**Protein levels in human SW620 colorectal cancer cells across OGT knockdown and oxaliplatin treatment (rows 1–167 of 335)**

SW620 colorectal cancer cells were transfected with either a scrambled control siRNA or an siRNA against OGT, the enzyme that attaches O-GlcNAc to serine and threonine residues of nuclear and cytoplasmic proteins. Each was then left untreated or exposed to oxaliplatin. Oxaliplatin is a platinum drug that forms DNA adducts and is also known to disrupt ribosome biogenesis. Whole-cell proteins were compared across the four conditions.

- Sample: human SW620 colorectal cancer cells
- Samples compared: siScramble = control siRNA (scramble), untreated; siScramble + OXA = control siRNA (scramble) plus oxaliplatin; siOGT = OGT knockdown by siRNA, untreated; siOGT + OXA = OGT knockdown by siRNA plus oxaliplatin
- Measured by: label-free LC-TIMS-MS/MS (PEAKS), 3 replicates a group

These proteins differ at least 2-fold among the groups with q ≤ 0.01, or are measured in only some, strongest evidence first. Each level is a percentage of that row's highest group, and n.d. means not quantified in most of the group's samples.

- MYBBP1A (Myb-binding protein 1A); siScramble = 69, siScramble + OXA = n.d., siOGT = 100, siOGT + OXA = <1
- RSL1D1 (Ribosomal L1 domain-containing protein 1); siScramble = 89, siScramble + OXA = 1, siOGT = 100, siOGT + OXA = 2
- GNL3 (Guanine nucleotide-binding protein-like 3); siScramble = 80, siScramble + OXA = 2, siOGT = 100, siOGT + OXA = 2
- RRM1 (Ribonucleoside-diphosphate reductase large subunit); siScramble = 100, siScramble + OXA = 17, siOGT = 60, siOGT + OXA = 3
- BOP1 (Ribosome biogenesis protein BOP1); siScramble = 100, siScramble + OXA = 7, siOGT = 99, siOGT + OXA = 1
- APOBEC3B (DNA dC->dU-editing enzyme APOBEC-3B); siScramble = 4, siScramble + OXA = 76, siOGT = 15, siOGT + OXA = 100
- RPL31 (Large ribosomal subunit protein eL31); siScramble = 62, siScramble + OXA = 7, siOGT = 100, siOGT + OXA = 3
- PPL (Periplakin); siScramble = 4, siScramble + OXA = 76, siOGT = 6, siOGT + OXA = 100
- UBA6 (Ubiquitin-like modifier-activating enzyme 6); siScramble = 100, siScramble + OXA = 68, siOGT = 25, siOGT + OXA = 2
- DNAAF5 (Dynein axonemal assembly factor 5); siScramble = 100, siScramble + OXA = 3, siOGT = 38, siOGT + OXA = 3
- UTP14A (U3 small nucleolar RNA-associated protein 14 homolog A); siScramble = 100, siScramble + OXA = 6, siOGT = 86, siOGT + OXA = 2
- INF2 (Inverted formin-2); siScramble = 100, siScramble + OXA = 5, siOGT = 73, siOGT + OXA = 8
- NOL6 (Nucleolar protein 6); siScramble = 93, siScramble + OXA = 3, siOGT = 100, siOGT + OXA = 6
- RBM12B (RNA-binding protein 12B); siScramble = 8, siScramble + OXA = 100, siOGT = 3, siOGT + OXA = 45
- UTP20 (Small subunit processome component 20 homolog); siScramble = 100, siScramble + OXA = 4, siOGT = 86, siOGT + OXA = 5
- FTSJ3 (pre-rRNA 2'-O-ribose RNA methyltransferase FTSJ3); siScramble = 100, siScramble + OXA = 7, siOGT = 80, siOGT + OXA = 12
- IRF2BP2 (Interferon regulatory factor 2-binding protein 2); siScramble = 78, siScramble + OXA = 25, siOGT = 100, siOGT + OXA = 4
- KRR1 (KRR1 small subunit processome component homolog); siScramble = 62, siScramble + OXA = 3, siOGT = 100, siOGT + OXA = 27
- ACACA (Acetyl-CoA carboxylase 1); siScramble = 75, siScramble + OXA = n.d., siOGT = 100, siOGT + OXA = 3
- RPL23A (Large ribosomal subunit protein uL23); siScramble = 100, siScramble + OXA = 6, siOGT = 87, siOGT + OXA = 8
- LYAR (Cell growth-regulating nucleolar protein); siScramble = 5, siScramble + OXA = 51, siOGT = 38, siOGT + OXA = 100
- THOC5 (THO complex subunit 5); siScramble = 14, siScramble + OXA = 71, siOGT = 4, siOGT + OXA = 100
- RPL27A (Large ribosomal subunit protein uL15); siScramble = 100, siScramble + OXA = 11, siOGT = 100, siOGT + OXA = 10
- KIF23 (Kinesin-like protein KIF23); siScramble = 3, siScramble + OXA = 50, siOGT = 18, siOGT + OXA = 100
- RPS13 (Small ribosomal subunit protein uS15); siScramble = 100, siScramble + OXA = 26, siOGT = 99, siOGT + OXA = 13
- FASN (Fatty acid synthase); siScramble = 100, siScramble + OXA = 19, siOGT = 100, siOGT + OXA = 17
- RPS6 (Small ribosomal subunit protein eS6); siScramble = 100, siScramble + OXA = 4, siOGT = 87, siOGT + OXA = 25
- NKD1 (Protein naked cuticle homolog 1); siScramble = 100, siScramble + OXA = n.d., siOGT = 79, siOGT + OXA = 6
- CAVIN2 (Caveolae-associated protein 2); siScramble = 3, siScramble + OXA = 27, siOGT = 42, siOGT + OXA = 100
- RPS3 (Small ribosomal subunit protein uS3); siScramble = 100, siScramble + OXA = 14, siOGT = 74, siOGT + OXA = 17
- ZNF326 (DBIRD complex subunit ZNF326); siScramble = 12, siScramble + OXA = 62, siOGT = 24, siOGT + OXA = 100
- MAK16 (Protein MAK16 homolog); siScramble = 100, siScramble + OXA = 19, siOGT = 68, siOGT + OXA = 2
- RPS24 (Small ribosomal subunit protein eS24); siScramble = 85, siScramble + OXA = 17, siOGT = 100, siOGT + OXA = 25
- RPS28 (Small ribosomal subunit protein eS28); siScramble = 68, siScramble + OXA = 10, siOGT = 100, siOGT + OXA = 16
- GMDS (GDP-mannose 4,6 dehydratase); siScramble = 100, siScramble + OXA = 15, siOGT = 73, siOGT + OXA = 12
- RAD50 (DNA repair protein RAD50); siScramble = n.d., siScramble + OXA = 100, siOGT = 6, siOGT + OXA = 37
- GTPBP4 (GTP-binding protein 4); siScramble = 44, siScramble + OXA = n.d., siOGT = 100, siOGT + OXA = 6
- TOP1 (DNA topoisomerase 1); siScramble = 9, siScramble + OXA = 32, siOGT = 47, siOGT + OXA = 100
- BTF3 (Transcription factor BTF3); siScramble = 100, siScramble + OXA = 18, siOGT = 75, siOGT + OXA = 21
- BZW1 (eIF5-mimic protein 2); siScramble = 100, siScramble + OXA = 9, siOGT = 60, siOGT + OXA = n.d.
- MYOF (Myoferlin); siScramble = 20, siScramble + OXA = 53, siOGT = 43, siOGT + OXA = 100
- RPS8 (Small ribosomal subunit protein eS8); siScramble = 85, siScramble + OXA = 18, siOGT = 100, siOGT + OXA = 21
- RRP12 (RRP12-like protein); siScramble = 100, siScramble + OXA = 8, siOGT = 80, siOGT + OXA = 10
- RPL10A (Large ribosomal subunit protein uL1); siScramble = 79, siScramble + OXA = 18, siOGT = 100, siOGT + OXA = 22
- ANXA1 (Annexin A1); siScramble = 7, siScramble + OXA = 69, siOGT = 100, siOGT + OXA = 51
- RPL7A (Large ribosomal subunit protein eL8); siScramble = 67, siScramble + OXA = 19, siOGT = 100, siOGT + OXA = 24
- CRABP2 (Cellular retinoic acid-binding protein 2); siScramble = 25, siScramble + OXA = 100, siOGT = 9, siOGT + OXA = 55
- MISP (Mitotic interactor and substrate of PLK1); siScramble = 16, siScramble + OXA = 47, siOGT = 28, siOGT + OXA = 100
- MGME1 (Mitochondrial genome maintenance exonuclease 1); siScramble = 5, siScramble + OXA = 59, siOGT = 16, siOGT + OXA = 100
- ATP5PF (ATP synthase peripheral stalk subunit F6, mitochondrial); siScramble = 10, siScramble + OXA = 64, siOGT = 28, siOGT + OXA = 100
- TSR1 (Pre-rRNA-processing protein TSR1 homolog); siScramble = 100, siScramble + OXA = 13, siOGT = 98, siOGT + OXA = 13
- GATAD2A (Transcriptional repressor p66-alpha); siScramble = 7, siScramble + OXA = 55, siOGT = 36, siOGT + OXA = 100
- EMG1 (Ribosomal RNA small subunit methyltransferase NEP1); siScramble = 85, siScramble + OXA = 13, siOGT = 100, siOGT + OXA = 16
- GOLGB1 (Golgin subfamily B member 1); siScramble = n.d., siScramble + OXA = 76, siOGT = 5, siOGT + OXA = 100
- PSME3 (Proteasome activator complex subunit 3); siScramble = 100, siScramble + OXA = 20, siOGT = 34, siOGT + OXA = 10
- RPS3A (Small ribosomal subunit protein eS1); siScramble = 87, siScramble + OXA = 22, siOGT = 100, siOGT + OXA = 27
- RPL35 (Large ribosomal subunit protein uL29); siScramble = 84, siScramble + OXA = 11, siOGT = 100, siOGT + OXA = 19
- RPS5 (Small ribosomal subunit protein uS7); siScramble = 96, siScramble + OXA = 22, siOGT = 100, siOGT + OXA = 29
- SEPTIN9 (Septin-9); siScramble = 98, siScramble + OXA = 12, siOGT = 100, siOGT + OXA = 27
- RPL28 (Large ribosomal subunit protein eL28); siScramble = 97, siScramble + OXA = 27, siOGT = 100, siOGT + OXA = 18
- RPL18 (Large ribosomal subunit protein eL18); siScramble = 91, siScramble + OXA = 25, siOGT = 100, siOGT + OXA = 26
- RPS4X (Small ribosomal subunit protein eS4, X isoform); siScramble = 100, siScramble + OXA = 21, siOGT = 84, siOGT + OXA = 25
- RPL13 (Large ribosomal subunit protein eL13); siScramble = 82, siScramble + OXA = 23, siOGT = 100, siOGT + OXA = 11
- ESYT2 (Extended synaptotagmin-2); siScramble = 18, siScramble + OXA = 81, siOGT = 37, siOGT + OXA = 100
- SAP18 (Histone deacetylase complex subunit SAP18); siScramble = 12, siScramble + OXA = 74, siOGT = 27, siOGT + OXA = 100
- RPL38 (Large ribosomal subunit protein eL38); siScramble = 91, siScramble + OXA = 21, siOGT = 100, siOGT + OXA = 25
- ADSL (Adenylosuccinate lyase); siScramble = 100, siScramble + OXA = 15, siOGT = 67, siOGT + OXA = 13
- GFER (FAD-linked sulfhydryl oxidase ALR); siScramble = 9, siScramble + OXA = 65, siOGT = 23, siOGT + OXA = 100
- THOP1 (Thimet oligopeptidase); siScramble = 100, siScramble + OXA = 16, siOGT = 64, siOGT + OXA = 14
- RPL7 (Large ribosomal subunit protein uL30); siScramble = 100, siScramble + OXA = 23, siOGT = 87, siOGT + OXA = 30
- RPS19 (Small ribosomal subunit protein eS19); siScramble = 100, siScramble + OXA = 22, siOGT = 83, siOGT + OXA = 22
- RPS18 (Small ribosomal subunit protein uS13); siScramble = 100, siScramble + OXA = 18, siOGT = 89, siOGT + OXA = 16
- TRMT61A (tRNA (adenine(58)-N(1))-methyltransferase catalytic subunit TRMT61A); siScramble = 93, siScramble + OXA = 9, siOGT = 100, siOGT + OXA = 21
- TRMT112 (Multifunctional methyltransferase subunit TRM112-like protein); siScramble = 100, siScramble + OXA = 22, siOGT = 72, siOGT + OXA = 11
- RPS16 (Small ribosomal subunit protein uS9); siScramble = 90, siScramble + OXA = 18, siOGT = 100, siOGT + OXA = 22
- RPL27 (Large ribosomal subunit protein eL27); siScramble = 100, siScramble + OXA = 8, siOGT = 77, siOGT + OXA = 30
- IDH3A (Isocitrate dehydrogenase [NAD] subunit alpha, mitochondrial); siScramble = 20, siScramble + OXA = 89, siOGT = 30, siOGT + OXA = 100
- WDR26 (WD repeat-containing protein 26); siScramble = 42, siScramble + OXA = 100, siOGT = 7, siOGT + OXA = 49
- RPL8 (Large ribosomal subunit protein uL2); siScramble = 100, siScramble + OXA = 26, siOGT = 93, siOGT + OXA = 19
- NDUFAB1 (Acyl carrier protein, mitochondrial); siScramble = 14, siScramble + OXA = 93, siOGT = 24, siOGT + OXA = 100
- ZMYM3 (Zinc finger MYM-type protein 3); siScramble = 10, siScramble + OXA = 100, siOGT = n.d., siOGT + OXA = 85
- KGD4 (Alpha-ketoglutarate dehydrogenase component 4); siScramble = 11, siScramble + OXA = 85, siOGT = 27, siOGT + OXA = 100
- RPS26 (Small ribosomal subunit protein eS26); siScramble = 91, siScramble + OXA = 30, siOGT = 100, siOGT + OXA = 18
- RPS11 (Small ribosomal subunit protein uS17); siScramble = 75, siScramble + OXA = 22, siOGT = 100, siOGT + OXA = 29
- PLS1 (Plastin-1); siScramble = 100, siScramble + OXA = 9, siOGT = 94, siOGT + OXA = 91
- RPL4 (Large ribosomal subunit protein uL4); siScramble = 100, siScramble + OXA = 26, siOGT = 83, siOGT + OXA = 32
- BCAT2 (Branched-chain-amino-acid aminotransferase, mitochondrial); siScramble = 28, siScramble + OXA = 100, siOGT = 11, siOGT + OXA = 98
- WDR74 (WD repeat-containing protein 74); siScramble = 100, siScramble + OXA = n.d., siOGT = 99, siOGT + OXA = 9
- RPS2 (Small ribosomal subunit protein uS5); siScramble = 75, siScramble + OXA = 16, siOGT = 100, siOGT + OXA = 26
- RPSA (Small ribosomal subunit protein uS2); siScramble = 100, siScramble + OXA = 33, siOGT = 89, siOGT + OXA = 29
- YTHDC1 (YTH domain-containing protein 1); siScramble = 10, siScramble + OXA = 100, siOGT = 9, siOGT + OXA = 50
- DRG2 (Developmentally-regulated GTP-binding protein 2); siScramble = 100, siScramble + OXA = 22, siOGT = 74, siOGT + OXA = 11
- RPL19 (Large ribosomal subunit protein eL19); siScramble = 100, siScramble + OXA = 15, siOGT = 91, siOGT + OXA = 29
- TRA2A (Transformer-2 protein homolog alpha); siScramble = 17, siScramble + OXA = 78, siOGT = 36, siOGT + OXA = 100
- CALU (Calumenin); siScramble = 11, siScramble + OXA = 100, siOGT = 9, siOGT + OXA = 32
- RRP9 (U3 small nucleolar RNA-interacting protein 2); siScramble = 19, siScramble + OXA = 82, siOGT = 42, siOGT + OXA = 100
- OAT (Ornithine aminotransferase, mitochondrial); siScramble = 100, siScramble + OXA = 44, siOGT = 59, siOGT + OXA = 28
- ETF1 (Eukaryotic peptide chain release factor subunit 1); siScramble = 100, siScramble + OXA = 14, siOGT = 78, siOGT + OXA = 17
- LMAN2 (Vesicular integral-membrane protein VIP36); siScramble = 12, siScramble + OXA = 60, siOGT = 26, siOGT + OXA = 100
- RPL9 (Large ribosomal subunit protein uL6); siScramble = 100, siScramble + OXA = 22, siOGT = 89, siOGT + OXA = 33
- DNMT1 (DNA (cytosine-5)-methyltransferase 1); siScramble = 91, siScramble + OXA = 25, siOGT = 100, siOGT + OXA = 14
- OGDH (2-oxoglutarate dehydrogenase complex component E1); siScramble = 23, siScramble + OXA = 79, siOGT = 34, siOGT + OXA = 100
- CBX5 (Chromobox protein homolog 5); siScramble = 12, siScramble + OXA = 99, siOGT = 24, siOGT + OXA = 100
- ATXN10 (Ataxin-10); siScramble = 100, siScramble + OXA = 21, siOGT = 83, siOGT + OXA = 11
- TPX2 (Targeting protein for Xklp2); siScramble = 19, siScramble + OXA = 100, siOGT = 15, siOGT + OXA = 76
- RPL10 (Large ribosomal subunit protein uL16); siScramble = 93, siScramble + OXA = 23, siOGT = 100, siOGT + OXA = 22
- SNRNP70 (U1 small nuclear ribonucleoprotein 70 kDa); siScramble = 15, siScramble + OXA = 100, siOGT = 31, siOGT + OXA = 98
- RBM15 (RNA-binding protein 15); siScramble = 32, siScramble + OXA = 100, siOGT = 11, siOGT + OXA = 75
- AKR1C3 (Aldo-keto reductase family 1 member C3); siScramble = 100, siScramble + OXA = 95, siOGT = 29, siOGT + OXA = 21
- UTP18 (U3 small nucleolar RNA-associated protein 18 homolog); siScramble = 100, siScramble + OXA = 14, siOGT = 86, siOGT + OXA = 11
- EPHA2 (Ephrin type-A receptor 2); siScramble = 17, siScramble + OXA = 73, siOGT = 54, siOGT + OXA = 100
- RPL21 (Large ribosomal subunit protein eL21); siScramble = 84, siScramble + OXA = 25, siOGT = 100, siOGT + OXA = 32
- SRPRA (Signal recognition particle receptor subunit alpha); siScramble = 100, siScramble + OXA = 39, siOGT = 59, siOGT + OXA = 12
- KTN1 (Kinectin); siScramble = 12, siScramble + OXA = 43, siOGT = 36, siOGT + OXA = 100
- PCYOX1 (Prenylcysteine oxidase 1); siScramble = 17, siScramble + OXA = 87, siOGT = 28, siOGT + OXA = 100
- ACOX1 (Peroxisomal acyl-coenzyme A oxidase 1); siScramble = 17, siScramble + OXA = 100, siOGT = 33, siOGT + OXA = 79
- CKMT1A (Creatine kinase U-type, mitochondrial); siScramble = 55, siScramble + OXA = 100, siOGT = 20, siOGT + OXA = 76
- APEH (Acylamino-acid-releasing enzyme); siScramble = 100, siScramble + OXA = 23, siOGT = 78, siOGT + OXA = 19
- PSMB7 (Proteasome subunit beta type-7); siScramble = 82, siScramble + OXA = 15, siOGT = 100, siOGT + OXA = 37
- STMN1 (Stathmin); siScramble = 100, siScramble + OXA = 22, siOGT = 44, siOGT + OXA = 22
- ACOT9 (Acyl-coenzyme A thioesterase 9, mitochondrial); siScramble = 13, siScramble + OXA = 100, siOGT = 23, siOGT + OXA = 83
- TXLNG (Gamma-taxilin); siScramble = 90, siScramble + OXA = n.d., siOGT = 100, siOGT + OXA = 16
- NCKAP1 (Nck-associated protein 1); siScramble = 57, siScramble + OXA = 20, siOGT = 100, siOGT + OXA = 12
- PDCL3 (Phosducin-like protein 3); siScramble = 100, siScramble + OXA = 29, siOGT = 69, siOGT + OXA = 12
- WARS1 (Tryptophan--tRNA ligase, cytoplasmic); siScramble = 100, siScramble + OXA = 69, siOGT = 65, siOGT + OXA = 16
- AHNAK (Neuroblast differentiation-associated protein AHNAK); siScramble = 17, siScramble + OXA = 44, siOGT = 26, siOGT + OXA = 100
- PAICS (Bifunctional phosphoribosylaminoimidazole carboxylase/phosphoribosylaminoimidazole succinocarboxamide synthetase); siScramble = 100, siScramble + OXA = 49, siOGT = 84, siOGT + OXA = 31
- PLK1 (Serine/threonine-protein kinase PLK1); siScramble = n.d., siScramble + OXA = n.d., siOGT = 100, siOGT + OXA = 7
- CYB5B (Cytochrome b5 type B); siScramble = 20, siScramble + OXA = 51, siOGT = 25, siOGT + OXA = 100
- RPL6 (Large ribosomal subunit protein eL6); siScramble = 100, siScramble + OXA = 27, siOGT = 86, siOGT + OXA = 28
- MAT2A (S-adenosylmethionine synthase isoform type-2); siScramble = 86, siScramble + OXA = 25, siOGT = 100, siOGT + OXA = 27
- DIDO1 (Death-inducer obliterator 1); siScramble = 23, siScramble + OXA = 92, siOGT = 19, siOGT + OXA = 100
- PES1 (Pescadillo homolog); siScramble = 32, siScramble + OXA = 18, siOGT = 100, siOGT + OXA = 14
- VARS1 (Valine--tRNA ligase); siScramble = 100, siScramble + OXA = 44, siOGT = 87, siOGT + OXA = 26
- CAVIN1 (Caveolae-associated protein 1); siScramble = n.d., siScramble + OXA = 32, siOGT = 18, siOGT + OXA = 100
- CCDC47 (PAT complex subunit CCDC47); siScramble = 20, siScramble + OXA = 64, siOGT = 34, siOGT + OXA = 100
- PSIP1 (PC4 and SFRS1-interacting protein); siScramble = 20, siScramble + OXA = 100, siOGT = 26, siOGT + OXA = 88
- ACAA2 (3-ketoacyl-CoA thiolase, mitochondrial); siScramble = 29, siScramble + OXA = 100, siOGT = 30, siOGT + OXA = 87
- RPS9 (Small ribosomal subunit protein uS4); siScramble = 85, siScramble + OXA = 14, siOGT = 100, siOGT + OXA = 23
- CRAT (Carnitine O-acetyltransferase); siScramble = 16, siScramble + OXA = 100, siOGT = n.d., siOGT + OXA = 27
- HMOX2 (Heme oxygenase 2); siScramble = 23, siScramble + OXA = 73, siOGT = 36, siOGT + OXA = 100
- RPS10 (Small ribosomal subunit protein eS10); siScramble = 94, siScramble + OXA = 31, siOGT = 100, siOGT + OXA = 30
- AK3 (GTP:AMP phosphotransferase AK3, mitochondrial); siScramble = 22, siScramble + OXA = 63, siOGT = 37, siOGT + OXA = 100
- CDK6 (Cyclin-dependent kinase 6); siScramble = 100, siScramble + OXA = 28, siOGT = 81, siOGT + OXA = 22
- RPS17 (Small ribosomal subunit protein eS17); siScramble = 53, siScramble + OXA = 28, siOGT = 100, siOGT + OXA = 30
- PFKP (ATP-dependent 6-phosphofructokinase, platelet type); siScramble = 76, siScramble + OXA = 21, siOGT = 100, siOGT + OXA = 43
- NUP54 (Nucleoporin p54); siScramble = 26, siScramble + OXA = 74, siOGT = 30, siOGT + OXA = 100
- NACA (Nascent polypeptide-associated complex subunit alpha, muscle-specific form); siScramble = 100, siScramble + OXA = 18, siOGT = 92, siOGT + OXA = 41
- RPS15A (Small ribosomal subunit protein uS8); siScramble = 100, siScramble + OXA = 31, siOGT = 84, siOGT + OXA = 27
- GCN1 (Stalled ribosome sensor GCN1); siScramble = 100, siScramble + OXA = 37, siOGT = 94, siOGT + OXA = 27
- ATP6V1A (V-type proton ATPase catalytic subunit A); siScramble = 97, siScramble + OXA = 100, siOGT = 42, siOGT + OXA = 27
- PRPF4 (U4/U6 small nuclear ribonucleoprotein Prp4); siScramble = 17, siScramble + OXA = 100, siOGT = 23, siOGT + OXA = 62
- CHERP (Calcium homeostasis endoplasmic reticulum protein); siScramble = 29, siScramble + OXA = 100, siOGT = 24, siOGT + OXA = 80
- PRPS2 (Ribose-phosphate pyrophosphokinase 2); siScramble = 100, siScramble + OXA = 30, siOGT = 73, siOGT + OXA = 22
- S100A10 (Protein S100-A10); siScramble = 18, siScramble + OXA = 28, siOGT = 36, siOGT + OXA = 100
- RPS21 (Small ribosomal subunit protein eS21); siScramble = 100, siScramble + OXA = 31, siOGT = 89, siOGT + OXA = 35
- DPM1 (Dolichol-phosphate mannosyltransferase subunit 1); siScramble = 25, siScramble + OXA = 100, siOGT = 26, siOGT + OXA = 86
- RPL23 (Large ribosomal subunit protein uL14); siScramble = 84, siScramble + OXA = 34, siOGT = 100, siOGT + OXA = 37
- CTNNB1 (Catenin beta-1); siScramble = 100, siScramble + OXA = 38, siOGT = 53, siOGT + OXA = 29
- RCN1 (Reticulocalbin-1); siScramble = 29, siScramble + OXA = 76, siOGT = 32, siOGT + OXA = 100
- CYB5A (Cytochrome b5); siScramble = n.d., siScramble + OXA = 71, siOGT = 17, siOGT + OXA = 100
- MCM5 (DNA replication licensing factor MCM5); siScramble = 100, siScramble + OXA = 39, siOGT = 55, siOGT + OXA = 22
- ISOC2 (Isochorismatase domain-containing protein 2); siScramble = 50, siScramble + OXA = 100, siOGT = 27, siOGT + OXA = 61
- TMSB4X (Thymosin beta-4); siScramble = 81, siScramble + OXA = 38, siOGT = 100, siOGT + OXA = 37
- GART (Trifunctional purine biosynthetic protein adenosine-3); siScramble = 100, siScramble + OXA = 31, siOGT = 80, siOGT + OXA = 43
- UBQLN1 (Ubiquilin-1); siScramble = 41, siScramble + OXA = 69, siOGT = 100, siOGT + OXA = 20
- IDH3B (Isocitrate dehydrogenase [NAD] subunit beta, mitochondrial); siScramble = 33, siScramble + OXA = 100, siOGT = 48, siOGT + OXA = 100

Ribosome biogenesis factors such as RSL1D1, GNL3, BOP1, UTP14A, UTP20 and NOL6 peak in the two untreated groups and drop to near zero in both oxaliplatin groups, consistent with nucleolar stress. APOBEC3B and periplakin instead peak in the oxaliplatin groups. Most variable proteins follow the drug rather than the knockdown.